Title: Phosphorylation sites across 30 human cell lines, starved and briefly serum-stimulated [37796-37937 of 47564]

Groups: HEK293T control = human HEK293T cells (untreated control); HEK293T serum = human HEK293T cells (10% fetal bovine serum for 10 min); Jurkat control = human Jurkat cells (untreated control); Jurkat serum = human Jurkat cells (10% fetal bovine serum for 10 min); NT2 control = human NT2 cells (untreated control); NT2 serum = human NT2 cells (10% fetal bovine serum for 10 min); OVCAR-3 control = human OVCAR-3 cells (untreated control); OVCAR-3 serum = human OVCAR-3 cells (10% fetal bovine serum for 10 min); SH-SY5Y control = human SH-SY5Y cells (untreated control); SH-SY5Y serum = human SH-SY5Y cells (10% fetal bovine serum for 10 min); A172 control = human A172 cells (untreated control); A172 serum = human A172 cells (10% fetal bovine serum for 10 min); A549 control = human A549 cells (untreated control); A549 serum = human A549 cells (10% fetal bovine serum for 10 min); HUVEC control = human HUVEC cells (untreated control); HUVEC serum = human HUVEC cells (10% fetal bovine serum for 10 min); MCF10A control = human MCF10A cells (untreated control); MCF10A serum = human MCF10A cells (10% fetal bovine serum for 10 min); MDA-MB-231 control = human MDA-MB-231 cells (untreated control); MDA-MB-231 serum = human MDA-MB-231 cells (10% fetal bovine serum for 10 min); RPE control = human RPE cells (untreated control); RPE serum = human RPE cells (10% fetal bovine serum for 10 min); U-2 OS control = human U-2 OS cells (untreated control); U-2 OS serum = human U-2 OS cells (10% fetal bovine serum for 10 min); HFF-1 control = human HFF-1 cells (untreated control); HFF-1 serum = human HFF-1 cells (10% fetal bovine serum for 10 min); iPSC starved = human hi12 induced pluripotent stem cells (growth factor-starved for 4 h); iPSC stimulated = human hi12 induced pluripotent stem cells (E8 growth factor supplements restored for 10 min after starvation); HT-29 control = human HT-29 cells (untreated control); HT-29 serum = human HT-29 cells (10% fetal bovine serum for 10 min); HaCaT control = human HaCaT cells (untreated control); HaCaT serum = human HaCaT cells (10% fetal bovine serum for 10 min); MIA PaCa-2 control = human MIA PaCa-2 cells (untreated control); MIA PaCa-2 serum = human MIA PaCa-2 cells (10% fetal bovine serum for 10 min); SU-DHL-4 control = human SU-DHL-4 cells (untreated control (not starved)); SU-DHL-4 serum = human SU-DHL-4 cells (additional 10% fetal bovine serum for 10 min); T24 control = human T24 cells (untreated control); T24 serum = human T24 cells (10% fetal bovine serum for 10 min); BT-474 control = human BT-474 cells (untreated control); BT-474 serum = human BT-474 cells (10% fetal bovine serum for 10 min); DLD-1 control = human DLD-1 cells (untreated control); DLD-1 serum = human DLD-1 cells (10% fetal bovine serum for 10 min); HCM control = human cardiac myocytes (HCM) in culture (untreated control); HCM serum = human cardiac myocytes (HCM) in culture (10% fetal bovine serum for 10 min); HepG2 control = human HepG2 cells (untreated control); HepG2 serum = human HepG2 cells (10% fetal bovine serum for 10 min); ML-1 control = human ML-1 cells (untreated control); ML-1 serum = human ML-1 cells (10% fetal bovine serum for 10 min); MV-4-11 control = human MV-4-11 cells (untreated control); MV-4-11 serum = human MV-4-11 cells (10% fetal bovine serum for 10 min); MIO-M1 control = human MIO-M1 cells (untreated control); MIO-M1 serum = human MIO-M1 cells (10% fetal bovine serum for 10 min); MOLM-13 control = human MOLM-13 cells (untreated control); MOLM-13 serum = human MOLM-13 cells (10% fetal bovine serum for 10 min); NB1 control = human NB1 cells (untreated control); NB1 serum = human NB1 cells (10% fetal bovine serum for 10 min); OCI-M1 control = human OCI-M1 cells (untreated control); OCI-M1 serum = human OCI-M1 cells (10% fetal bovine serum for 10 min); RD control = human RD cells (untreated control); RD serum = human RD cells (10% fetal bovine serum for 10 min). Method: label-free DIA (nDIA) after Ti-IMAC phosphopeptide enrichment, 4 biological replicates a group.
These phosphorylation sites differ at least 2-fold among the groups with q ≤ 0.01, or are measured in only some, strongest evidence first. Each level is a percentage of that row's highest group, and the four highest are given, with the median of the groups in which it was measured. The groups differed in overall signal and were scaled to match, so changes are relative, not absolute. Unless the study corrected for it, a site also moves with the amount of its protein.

SEMA6C S653 (Semaphorin-6C) [Q9H3T2]; HUVEC control (100), HUVEC serum (81), RD control (80), RD serum (68), median of 12 (26)
ETV1 S94 (ETS translocation variant 1) [P50549]; RD control (100), RD serum (87), HCM control (65), HCM serum (27), median of 8 (21)
S1PR1 S353 (Sphingosine 1-phosphate receptor 1) [P21453]; HUVEC serum (100), HUVEC control (82), HFF-1 control (17), HFF-1 serum (7)
TMEM125 S217 (Transmembrane protein 125) [Q96AQ2]; OVCAR-3 serum (100), HT-29 serum (85), OVCAR-3 control (82), HT-29 control (71), median of 8 (25)
ZBTB2 S414 (Zinc finger and BTB domain-containing protein 2) [Q8N680]; RD control (100), iPSC stimulated (51), MOLM-13 control (51), MOLM-13 serum (40), median of 14 (13)
DNAJB1 Y176 (DnaJ homolog subfamily B member 1) [P25685]; MV-4-11 serum (100), MV-4-11 control (78), MOLM-13 serum (40), MOLM-13 control (33), median of 10 (20)
ARHGAP21 S1385 (Rho GTPase-activating protein 21) [Q5T5U3]; DLD-1 control (100), DLD-1 serum (2)
PPP1R37 S586 (Protein phosphatase 1 regulatory subunit 37) [O75864]; ML-1 control (100), SH-SY5Y control (78), SH-SY5Y serum (61), MDA-MB-231 serum (52), median of 6 (52)
SBNO1 S689 (Protein strawberry notch homolog 1) [A3KN83]; HUVEC serum (100), HUVEC control (7), OCI-M1 control (7), OCI-M1 serum (2)
PSMC1 S370 (26S proteasome regulatory subunit 4) [P62191]; DLD-1 control (100), NT2 serum (51), NT2 control (51), BT-474 control (30), median of 10 (13)
RNF40 S219 (E3 ubiquitin-protein ligase BRE1B) [O75150]; MOLM-13 serum (100), SU-DHL-4 control (95), MOLM-13 control (91), ML-1 serum (79), median of 26 (35)
MAPT S717 (Microtubule-associated protein tau) [P10636]; NB1 serum (100), NB1 control (75), A172 serum (38), BT-474 control (32), median of 10 (29)
TXN S44 (Thioredoxin) [P10599]; HT-29 control (100), A549 serum (70), A549 control (6), HT-29 serum (2)
ZFYVE26 T1105 (Zinc finger FYVE domain-containing protein 26) [Q68DK2]; HepG2 control (100), DLD-1 control (66), HCM serum (56), U-2 OS control (50), median of 26 (18)
KDM2A S721 (Lysine-specific demethylase 2A) [Q9Y2K7]; Jurkat control (100), OVCAR-3 control (98), Jurkat serum (26), HEK293T serum (26), median of 8 (17)
PLS3 S246 (Plastin-3) [P13797]; HaCaT serum (100), HaCaT control (76), MCF10A serum (51), HEK293T serum (40), median of 24 (22)
ARHGAP9 S203 (Rho GTPase-activating protein 9) [Q9BRR9]; MV-4-11 serum (100), MV-4-11 control (91), SU-DHL-4 control (70), SU-DHL-4 serum (57), median of 10 (31)
LYSMD4 S138 (LysM and putative peptidoglycan-binding domain-containing protein 4) [Q5XG99]; HCM serum (100), HCM control (3)
GOT1 Y71 (Aspartate aminotransferase, cytoplasmic) [P17174]; NB1 control (100), SU-DHL-4 serum (82), MOLM-13 serum (77), MOLM-13 control (65), median of 12 (20)
SKIC2 S360 (Superkiller complex protein 2) [Q15477]; MOLM-13 serum (100), OCI-M1 control (88), MOLM-13 control (28), OCI-M1 serum (3)
ORC1 T224 (Origin recognition complex subunit 1) [Q13415]; OCI-M1 control (100), OCI-M1 serum (95), MOLM-13 control (75), MOLM-13 serum (74), median of 8 (23)
OVOL2 S269 (Transcription factor Ovo-like 2) [Q9BRP0]; MCF10A serum (100), MCF10A control (86), HaCaT control (42), HaCaT serum (41), median of 10 (30)
HOMEZ T101 (Homeobox and leucine zipper protein Homez) [Q8IX15]; HepG2 control (100), HepG2 serum (99), DLD-1 control (17), DLD-1 serum (15)
UBASH3A S384 (Ubiquitin-associated and SH3 domain-containing protein A) [P57075]; Jurkat serum (100), Jurkat control (93), OCI-M1 control (12), OCI-M1 serum (3)
MSL2 S215 (E3 ubiquitin-protein ligase MSL2) [Q9HCI7]; A549 serum (100), A549 control (2)
CAST T428 (Calpastatin) [P20810]; ML-1 serum (100), ML-1 control (89), HUVEC control (39), HUVEC serum (29), median of 8 (18)
RFX3 S260 (Transcription factor RFX3) [P48380]; OCI-M1 serum (100), OCI-M1 control (90), OVCAR-3 control (56), HT-29 control (51), median of 20 (23)
SHB S307 (SH2 domain-containing adapter protein B) [Q15464]; MCF10A serum (100), OCI-M1 control (20), ML-1 control (14), NT2 control (13), median of 12 (8)
PER1 S980 (Period circadian protein homolog 1) [O15534]; MCF10A control (100), MV-4-11 serum (86), Jurkat serum (65), MCF10A serum (64), median of 18 (44)
DOCK6 S439 (Dedicator of cytokinesis protein 6) [Q96HP0]; OCI-M1 serum (100), OCI-M1 control (95), HCM control (66), HCM serum (56), median of 8 (21)
STK24 S442 (Serine/threonine-protein kinase 24) [Q9Y6E0]; HT-29 serum (100), HT-29 control (61), T24 serum (9), T24 control (4)
DELE1 T155 (DAP3-binding cell death enhancer 1) [Q14154]; RPE control (100), OVCAR-3 control (60), OVCAR-3 serum (27), RPE serum (2)
PPFIBP2 S385 (Liprin-beta-2) [Q8ND30]; DLD-1 serum (100), BT-474 serum (40), DLD-1 control (38), MCF10A serum (34), median of 14 (18)
P2RY2 T324 (P2Y purinoceptor 2) [P41231]; MOLM-13 serum (100), MOLM-13 control (94), MV-4-11 serum (92), MV-4-11 control (77), median of 10 (21)
MAN1A1 S184 (Mannosyl-oligosaccharide 1,2-alpha-mannosidase IA) [P33908]; HepG2 serum (100), HepG2 control (91), HFF-1 control (31), HCM control (25), median of 6 (25)
TLK1 S80 (Serine/threonine-protein kinase tousled-like 1) [Q9UKI8]; HT-29 serum (100), A549 serum (69), HT-29 control (6), A549 control (6)
SAMD14 S97 (Sterile alpha motif domain-containing protein 14) [Q8IZD0]; HFF-1 control (100), HFF-1 serum (1)
GRAMD4 Y390 (GRAM domain-containing protein 4) [Q6IC98]; MV-4-11 serum (100), MV-4-11 control (94), MOLM-13 control (19), MOLM-13 serum (17)
DGKD S695 (Diacylglycerol kinase delta) [Q16760]; MIO-M1 serum (100), HEK293T control (58), OVCAR-3 control (18), HEK293T serum (5), median of 6 (5)
APBB2 S44 (Amyloid beta precursor protein binding family B member 2) [Q92870]; MCF10A control (100), ML-1 control (91), MDA-MB-231 control (54), MCF10A serum (37), median of 6 (37)
CDKN1B S12 (Cyclin-dependent kinase inhibitor 1B) [P46527]; SH-SY5Y control (100), SH-SY5Y serum (63), NT2 control (38), NT2 serum (27), median of 8 (18)
RICTOR S1144 (Rapamycin-insensitive companion of mTOR) [Q6R327]; HaCaT control (100), U-2 OS control (55), iPSC stimulated (46), Jurkat serum (43), median of 12 (32)
NXT1 S120 (NTF2-related export protein 1) [Q9UKK6]; HepG2 control (100), DLD-1 control (94), OCI-M1 serum (90), HepG2 serum (85), median of 22 (56)
DMAP1 S41 (DNA methyltransferase 1-associated protein 1) [Q9NPF5]; Jurkat control (100), OCI-M1 serum (58), OCI-M1 control (49), MV-4-11 control (17), median of 10 (11)
CD40 S272 (Tumor necrosis factor receptor superfamily member 5) [P25942]; SU-DHL-4 serum (100), SU-DHL-4 control (80), T24 serum (20), T24 control (15)
MVP T608 (Major vault protein) [Q14764]; HCM serum (100), HUVEC serum (100), HUVEC control (66), HCM control (6)
MYO18B S25 (Unconventional myosin-XVIIIb) [Q8IUG5]; U-2 OS control (100), U-2 OS serum (70), OCI-M1 serum (13), OCI-M1 control (9)
UBR7 S190 (Putative E3 ubiquitin-protein ligase UBR7) [Q8N806]; SU-DHL-4 control (100), SU-DHL-4 serum (83), T24 control (52), DLD-1 control (12), median of 6 (12)
GOLGB1 S3037 (Golgin subfamily B member 1) [Q14789]; T24 control (100), HT-29 serum (95), HaCaT serum (85), HT-29 control (79), median of 20 (25)
SIRT1 S172 (NAD-dependent protein deacetylase sirtuin-1) [Q96EB6]; iPSC stimulated (100), MV-4-11 control (99), iPSC starved (67), MV-4-11 serum (38), median of 6 (38)
MAPK7 S496 (Mitogen-activated protein kinase 7) [Q13164]; BT-474 serum (100), NB1 serum (46), A172 serum (34), BT-474 control (25), median of 10 (16)
APC2 S2078 (Adenomatous polyposis coli protein 2) [O95996]; SH-SY5Y control (100), SH-SY5Y serum (97), NB1 control (43), NB1 serum (33), median of 6 (33)
MACF1 S7209 (Microtubule-actin cross-linking factor 1, isoforms 1/2/3/4/5) [Q9UPN3]; A172 serum (100), A549 control (77), A549 serum (72), NT2 control (54), median of 10 (25)
DIDO1 S123 (Death-inducer obliterator 1) [Q9BTC0]; HaCaT serum (100), HaCaT control (49), HT-29 serum (20), HT-29 control (8), median of 6 (8)
ATAD5 T100 (ATPase family AAA domain-containing protein 5) [Q96QE3]; MOLM-13 control (100), MOLM-13 serum (76), OCI-M1 control (43), OCI-M1 serum (36), median of 6 (36)
FA2H S10 (Fatty acid 2-hydroxylase) [Q7L5A8]; HT-29 control (100), BT-474 control (62), BT-474 serum (55), HT-29 serum (2)
TAF4 T494 (Transcription initiation factor TFIID subunit 4) [O00268]; HT-29 control (100), HT-29 serum (74), SU-DHL-4 control (67), MIO-M1 control (60), median of 8 (50)
ANLN S274 (Anillin) [Q9NQW6]; U-2 OS serum (100), U-2 OS control (44), HT-29 control (40), OVCAR-3 serum (27), median of 6 (27)
DLG5 S150 (Disks large homolog 5) [Q8TDM6]; RPE control (100), RPE serum (22), T24 serum (14), T24 control (2)
RUSC2 S506 (AP-4 complex accessory subunit RUSC2) [Q8N2Y8]; RPE control (100), HUVEC control (70), MIO-M1 control (52), T24 control (44), median of 28 (20)
FKBP15 S1164 (FK506-binding protein 15) [Q5T1M5]; Jurkat control (100), SU-DHL-4 serum (73), Jurkat serum (11), SU-DHL-4 control (4)
CRAMP1 S779 (Protein cramped-like) [Q96RY5]; Jurkat serum (100), Jurkat control (98), RD control (68), NB1 control (52), median of 14 (36)
SETMAR S410 (Histone-lysine N-methyltransferase SETMAR) [Q53H47]; SH-SY5Y control (100), SH-SY5Y serum (95), OCI-M1 serum (84), NB1 serum (57), median of 8 (36)
PRICKLE2 S414 (Prickle-like protein 2) [Q7Z3G6]; NT2 serum (100), NT2 control (49), A549 serum (45), iPSC stimulated (37), median of 8 (33)
TACC3 T216 (Transforming acidic coiled-coil-containing protein 3) [Q9Y6A5]; SU-DHL-4 control (100), OVCAR-3 serum (43), OVCAR-3 control (22), SU-DHL-4 serum (3)
AHNAK2 T5513 (Protein AHNAK2) [Q8IVF2]; RPE serum (100), A172 serum (100), HCM serum (59), HUVEC serum (49), median of 10 (41)
HAPSTR1 T264 (HUWE1-associated protein modifying stress responses 1) [Q14CZ0]; BT-474 control (100), BT-474 serum (59), HepG2 serum (12), HepG2 control (3)
RIOK3 T285 (Serine/threonine-protein kinase RIO3) [O14730]; MOLM-13 serum (100), MOLM-13 control (92), OCI-M1 control (88), OCI-M1 serum (86), median of 12 (28)
PTPN3 S329 (Tyrosine-protein phosphatase non-receptor type 3) [P26045]; HepG2 control (100), HEK293T control (91), HepG2 serum (56), HEK293T serum (51), median of 12 (18)
HIF1A S687 (Hypoxia-inducible factor 1-alpha) [Q16665]; DLD-1 serum (100), HepG2 control (85), DLD-1 control (45), iPSC starved (38), median of 14 (25)
LPCAT4 S504 (Lysophospholipid acyltransferase LPCAT4) [Q643R3]; T24 control (100), T24 serum (31), OVCAR-3 control (27), HaCaT serum (22), median of 8 (19)
KIRREL1 Y745 (Kin of IRRE-like protein 1) [Q96J84]; MCF10A control (100), MCF10A serum (68), HEK293T control (9), HEK293T serum (8)
ITSN2 S230 (Intersectin-2) [Q9NZM3]; A549 control (100), HepG2 control (74), A549 serum (58), HT-29 control (51), median of 6 (51)
RIMS2 S463 (Regulating synaptic membrane exocytosis protein 2) [Q9UQ26]; SU-DHL-4 serum (100), SU-DHL-4 control (90), BT-474 serum (67), iPSC starved (63), median of 14 (35)
YLPM1 S1253 (YLP motif-containing protein 1) [P49750]; NB1 control (100), OCI-M1 control (9), OCI-M1 serum (5), NB1 serum (3)
KAT7 S56 (Histone acetyltransferase KAT7) [O95251]; Jurkat control (100), Jurkat serum (90), NT2 control (57), BT-474 control (45), median of 12 (25)
BPGM S118 (Bisphosphoglycerate mutase) [P07738]; HUVEC serum (100), SU-DHL-4 serum (76), HUVEC control (57), OVCAR-3 serum (25), median of 6 (25)
SLC4A7 S392 (Sodium bicarbonate cotransporter 3) [Q9Y6M7]; HCM control (100), HCM serum (77), MIO-M1 control (41), MIO-M1 serum (29), median of 6 (29)
SPEG S2177 (Striated muscle preferentially expressed protein kinase) [Q15772]; RD serum (100), RD control (54), A172 control (18), MIO-M1 serum (16), median of 6 (16)
RASSF7 T146 (Ras association domain-containing protein 7) [Q02833]; HT-29 serum (100), HT-29 control (63), DLD-1 serum (45), T24 control (39), median of 10 (19)
CNOT2 S143 (CCR4-NOT transcription complex subunit 2) [Q9NZN8]; NB1 serum (100), ML-1 serum (92), ML-1 control (62), OVCAR-3 control (26), median of 6 (26)
AHNAK2 S2826 (Protein AHNAK2) [Q8IVF2]; A172 serum (100), A172 control (82), MDA-MB-231 control (3), MDA-MB-231 serum (3)
PRKCD S331 (Protein kinase C delta type) [Q05655]; MV-4-11 serum (100), OVCAR-3 serum (98), OVCAR-3 control (55), MV-4-11 control (47), median of 6 (47)
RMI1 T123 (RecQ-mediated genome instability protein 1) [Q9H9A7]; SH-SY5Y control (100), SH-SY5Y serum (84), NB1 control (69), Jurkat serum (59), median of 12 (47)
BNIP3L S168 (BCL2/adenovirus E1B 19 kDa protein-interacting protein 3-like) [O60238]; HCM control (100), HFF-1 control (90), U-2 OS control (83), U-2 OS serum (74), median of 12 (42)
FCHSD2 S100 (F-BAR and double SH3 domains protein 2) [O94868]; Jurkat control (100), OCI-M1 control (76), Jurkat serum (62), MV-4-11 control (17), median of 6 (17)
DOCK6 T862 (Dedicator of cytokinesis protein 6) [Q96HP0]; HUVEC control (100), HUVEC serum (96), MV-4-11 serum (85), MV-4-11 control (82), median of 8 (33)
ATP6V0D1 S283 (V-type proton ATPase subunit d 1) [P61421]; HCM control (100), HepG2 control (81), HepG2 serum (53), NB1 serum (52), median of 22 (24)
KIF18A S838 (Kinesin-like protein KIF18A) [Q8NI77]; U-2 OS serum (100), U-2 OS control (3)
FAM135A S621 (Protein FAM135A) [Q9P2D6]; iPSC stimulated (100), MCF10A serum (88), MCF10A control (83), HUVEC serum (81), median of 12 (41)
SRC S51 (Proto-oncogene tyrosine-protein kinase Src) [P12931]; HFF-1 serum (100), A549 serum (70), A549 control (42), OVCAR-3 serum (29), median of 6 (29)
POPDC1 S323 (Popeye domain-containing protein 1) [Q8NE79]; RD control (100), RD serum (89), NB1 control (29), SH-SY5Y serum (25), median of 6 (25)
DBN1 S55 (Drebrin) [Q16643]; Jurkat serum (100), Jurkat control (94), OCI-M1 serum (72), OCI-M1 control (55), median of 8 (53)
C1orf198 S198 (Uncharacterized protein C1orf198) [Q9H425]; HCM control (100), HCM serum (61), HFF-1 control (47), HFF-1 serum (21), median of 6 (21)
NEDD4L S335 (E3 ubiquitin-protein ligase NEDD4-like) [Q96PU5]; MDA-MB-231 control (100), OVCAR-3 serum (84), OVCAR-3 control (80), SH-SY5Y control (44), median of 8 (22)
PCDH9 S1156 (Protocadherin-9) [Q9HC56]; NB1 control (100), NB1 serum (89), A549 serum (58), A549 control (5)
PSD4 T114 (PH and SEC7 domain-containing protein 4) [Q8NDX1]; Jurkat serum (100), Jurkat control (75), MOLM-13 control (24), MOLM-13 serum (17), median of 6 (17)
ZMYM3 S54 (Zinc finger MYM-type protein 3) [Q14202]; SH-SY5Y serum (100), SH-SY5Y control (3)
PABIR2 T112 (PABIR family member 2) [Q7Z309]; SH-SY5Y control (100), SU-DHL-4 serum (50), A549 control (30), SU-DHL-4 control (5), median of 6 (5)
DENND4A T1019 (C-myc promoter-binding protein) [Q7Z401]; MIA PaCa-2 serum (100), MIA PaCa-2 control (52), OVCAR-3 serum (46), OVCAR-3 control (4)
ORC1 S610 (Origin recognition complex subunit 1) [Q13415]; MIA PaCa-2 serum (100), MOLM-13 control (84), MIA PaCa-2 control (78), MOLM-13 serum (62), median of 14 (43)
TPP2 T299 (Tripeptidyl-peptidase 2) [P29144]; RD serum (100), RD control (95), OCI-M1 control (46), OCI-M1 serum (3)
CCDC88C T1460 (Protein Daple) [Q9P219]; Jurkat serum (100), Jurkat control (91), OVCAR-3 serum (79), BT-474 serum (62), median of 14 (38)
RRP8 S126 (Ribosomal RNA-processing protein 8) [O43159]; T24 serum (100), HaCaT control (73), HaCaT serum (67), SU-DHL-4 serum (49), median of 8 (44)
COL17A1 S314 (Collagen alpha-1(XVII) chain) [Q9UMD9]; MCF10A serum (100), MCF10A control (24), HaCaT control (8), HaCaT serum (7)
FLG T1488 (Filaggrin) [P20930]; OVCAR-3 control (100), OVCAR-3 serum (57), HaCaT serum (24), HaCaT control (3)
ZSCAN21 T136 (Zinc finger and SCAN domain-containing protein 21) [Q9Y5A6]; SH-SY5Y serum (100), SU-DHL-4 control (21), iPSC stimulated (17), iPSC starved (13), median of 8 (10)
CIPC S233 (CLOCK-interacting pacemaker) [Q9C0C6]; SU-DHL-4 serum (100), MOLM-13 control (9), MOLM-13 serum (6), SU-DHL-4 control (3)
MDH1 S141 (Malate dehydrogenase, cytoplasmic) [P40925]; Jurkat control (100), MV-4-11 serum (86), MV-4-11 control (5), Jurkat serum (3)
KLF10 S353 (Krueppel-like factor 10) [Q13118]; U-2 OS serum (100), RD control (64), MIA PaCa-2 control (63), ML-1 control (47), median of 12 (25)
FLG S3649 (Filaggrin) [P20930]; OVCAR-3 control (100), OVCAR-3 serum (64), HaCaT control (14), HaCaT serum (7)
AHNAK S5745 (Neuroblast differentiation-associated protein AHNAK) [Q09666]; HFF-1 control (100), A172 control (24), HFF-1 serum (3), A172 serum (2)
ANKRD36 S863 (Ankyrin repeat domain-containing protein 36A) [A6QL64]; RD serum (100), RD control (58), NT2 serum (11), NT2 control (3)
STOX2 S851 (Storkhead-box protein 2) [Q9P2F5]; iPSC starved (100), iPSC stimulated (3)
GNG5 S5 (Guanine nucleotide-binding protein G(I)/G(S)/G(O) subunit gamma-5) [P63218]; BT-474 serum (100), BT-474 control (96), MIO-M1 control (91), MIO-M1 serum (90), median of 20 (40)
CCT8 Y30 (T-complex protein 1 subunit theta) [P50990]; MOLM-13 serum (100), MOLM-13 control (95), MV-4-11 serum (89), SU-DHL-4 serum (85), median of 8 (78)
MTHFD1 T159 (C-1-tetrahydrofolate synthase, cytoplasmic) [P11586]; SH-SY5Y control (100), SH-SY5Y serum (94), Jurkat serum (82), Jurkat control (80), median of 6 (80)
ZNF318 S46 (Zinc finger protein 318) [Q5VUA4]; MDA-MB-231 control (100), MDA-MB-231 serum (2)
IGF1R S1009 (Insulin-like growth factor 1 receptor) [P08069]; BT-474 serum (100), BT-474 control (93), iPSC stimulated (58), iPSC starved (50), median of 8 (29)
SPP1 S310 (Osteopontin) [P10451]; A549 control (100), A549 serum (90), iPSC stimulated (77), iPSC starved (52), median of 8 (11)
BCL7B S202 (B-cell CLL/lymphoma 7 protein family member B) [Q9BQE9]; RD serum (100), RD control (68), MV-4-11 serum (20), MIO-M1 control (20), median of 8 (17)
CEBPE S21 (CCAAT/enhancer-binding protein epsilon) [Q15744]; MV-4-11 serum (100), MV-4-11 control (80), MOLM-13 control (16), MOLM-13 serum (7)
MYO9B S768 (Unconventional myosin-IXb) [Q13459]; SU-DHL-4 control (100), SU-DHL-4 serum (44), HEK293T control (22), HaCaT control (18), median of 6 (18)
SOWAHC S149 (Ankyrin repeat domain-containing protein SOWAHC) [Q53LP3]; HFF-1 serum (100), A172 control (97), HFF-1 control (87), MCF10A serum (80), median of 18 (46)
TNS1 S943 (Tensin-1) [Q9HBL0]; HUVEC control (100), HFF-1 control (98), HUVEC serum (74), HCM control (70), median of 8 (50)
FLG S792 (Filaggrin) [P20930]; OVCAR-3 serum (100), OVCAR-3 control (71), HaCaT serum (34), HaCaT control (15)
OXR1 S458 (Oxidation resistance protein 1) [Q8N573]; MOLM-13 serum (100), MOLM-13 control (75), OVCAR-3 serum (74), OCI-M1 control (46), median of 10 (25)
ZYX S288 (Zyxin) [Q15942]; iPSC starved (100), T24 control (61), T24 serum (40), RD control (30), median of 12 (23)
DNAJC14 T24 (DnaJ homolog subfamily C member 14) [Q6Y2X3]; HCM control (100), MOLM-13 serum (4), HCM serum (4), MOLM-13 control (2)
CSNK1G1 S31 (Casein kinase I isoform gamma-1) [Q9HCP0]; MOLM-13 control (100), MOLM-13 serum (3)
ARHGAP33 S780 (Rho GTPase-activating protein 33) [O14559]; iPSC stimulated (100), SH-SY5Y serum (81), iPSC starved (80), SH-SY5Y control (66), median of 10 (14)
CCDC102B S406 (Coiled-coil domain-containing protein 102B) [Q68D86]; RD serum (100), RD control (95), ML-1 control (12), ML-1 serum (8)
FNIP1 T177 (Folliculin-interacting protein 1) [Q8TF40]; MIO-M1 control (100), A549 control (51), MIO-M1 serum (44), A549 serum (3)
ZNHIT2 T189 (Zinc finger HIT domain-containing protein 2) [Q9UHR6]; HT-29 serum (100), OVCAR-3 serum (96), OCI-M1 control (93), OVCAR-3 control (93), median of 22 (51)
CIP2A S705 (Protein CIP2A) [Q8TCG1]; MOLM-13 serum (100), MOLM-13 control (81), NT2 control (55), T24 serum (42), median of 16 (17)
AASS S474 (Alpha-aminoadipic semialdehyde synthase, mitochondrial) [Q9UDR5]; iPSC starved (100), iPSC stimulated (93), HEK293T control (73), HEK293T serum (48), median of 8 (47)
STAU2 Y326 (Double-stranded RNA-binding protein Staufen homolog 2) [Q9NUL3]; SU-DHL-4 serum (100), MV-4-11 serum (86), SU-DHL-4 control (66), MV-4-11 control (65), median of 10 (22)
VTI1A S154 (Vesicle transport through interaction with t-SNAREs homolog 1A) [Q96AJ9]; OCI-M1 serum (100), OCI-M1 control (83), RD serum (31), RD control (19), median of 6 (19)
TOMM34 S160 (Mitochondrial import receptor subunit TOM34) [Q15785]; SU-DHL-4 control (100), SU-DHL-4 serum (87), U-2 OS serum (31), Jurkat control (30), median of 14 (16)
ARHGAP39 S726 (Rho GTPase-activating protein 39) [Q9C0H5]; NB1 control (100), NB1 serum (37), RD serum (30), NT2 serum (25), median of 20 (14)
GLIS3 Y553 (Zinc finger protein GLIS3) [Q8NEA6]; A549 control (100), A549 serum (99), MIO-M1 control (70), MIO-M1 serum (61), median of 16 (29)
USP34 S3422 (Ubiquitin carboxyl-terminal hydrolase 34) [Q70CQ2]; HepG2 serum (100), iPSC starved (38), HepG2 control (20), iPSC stimulated (2)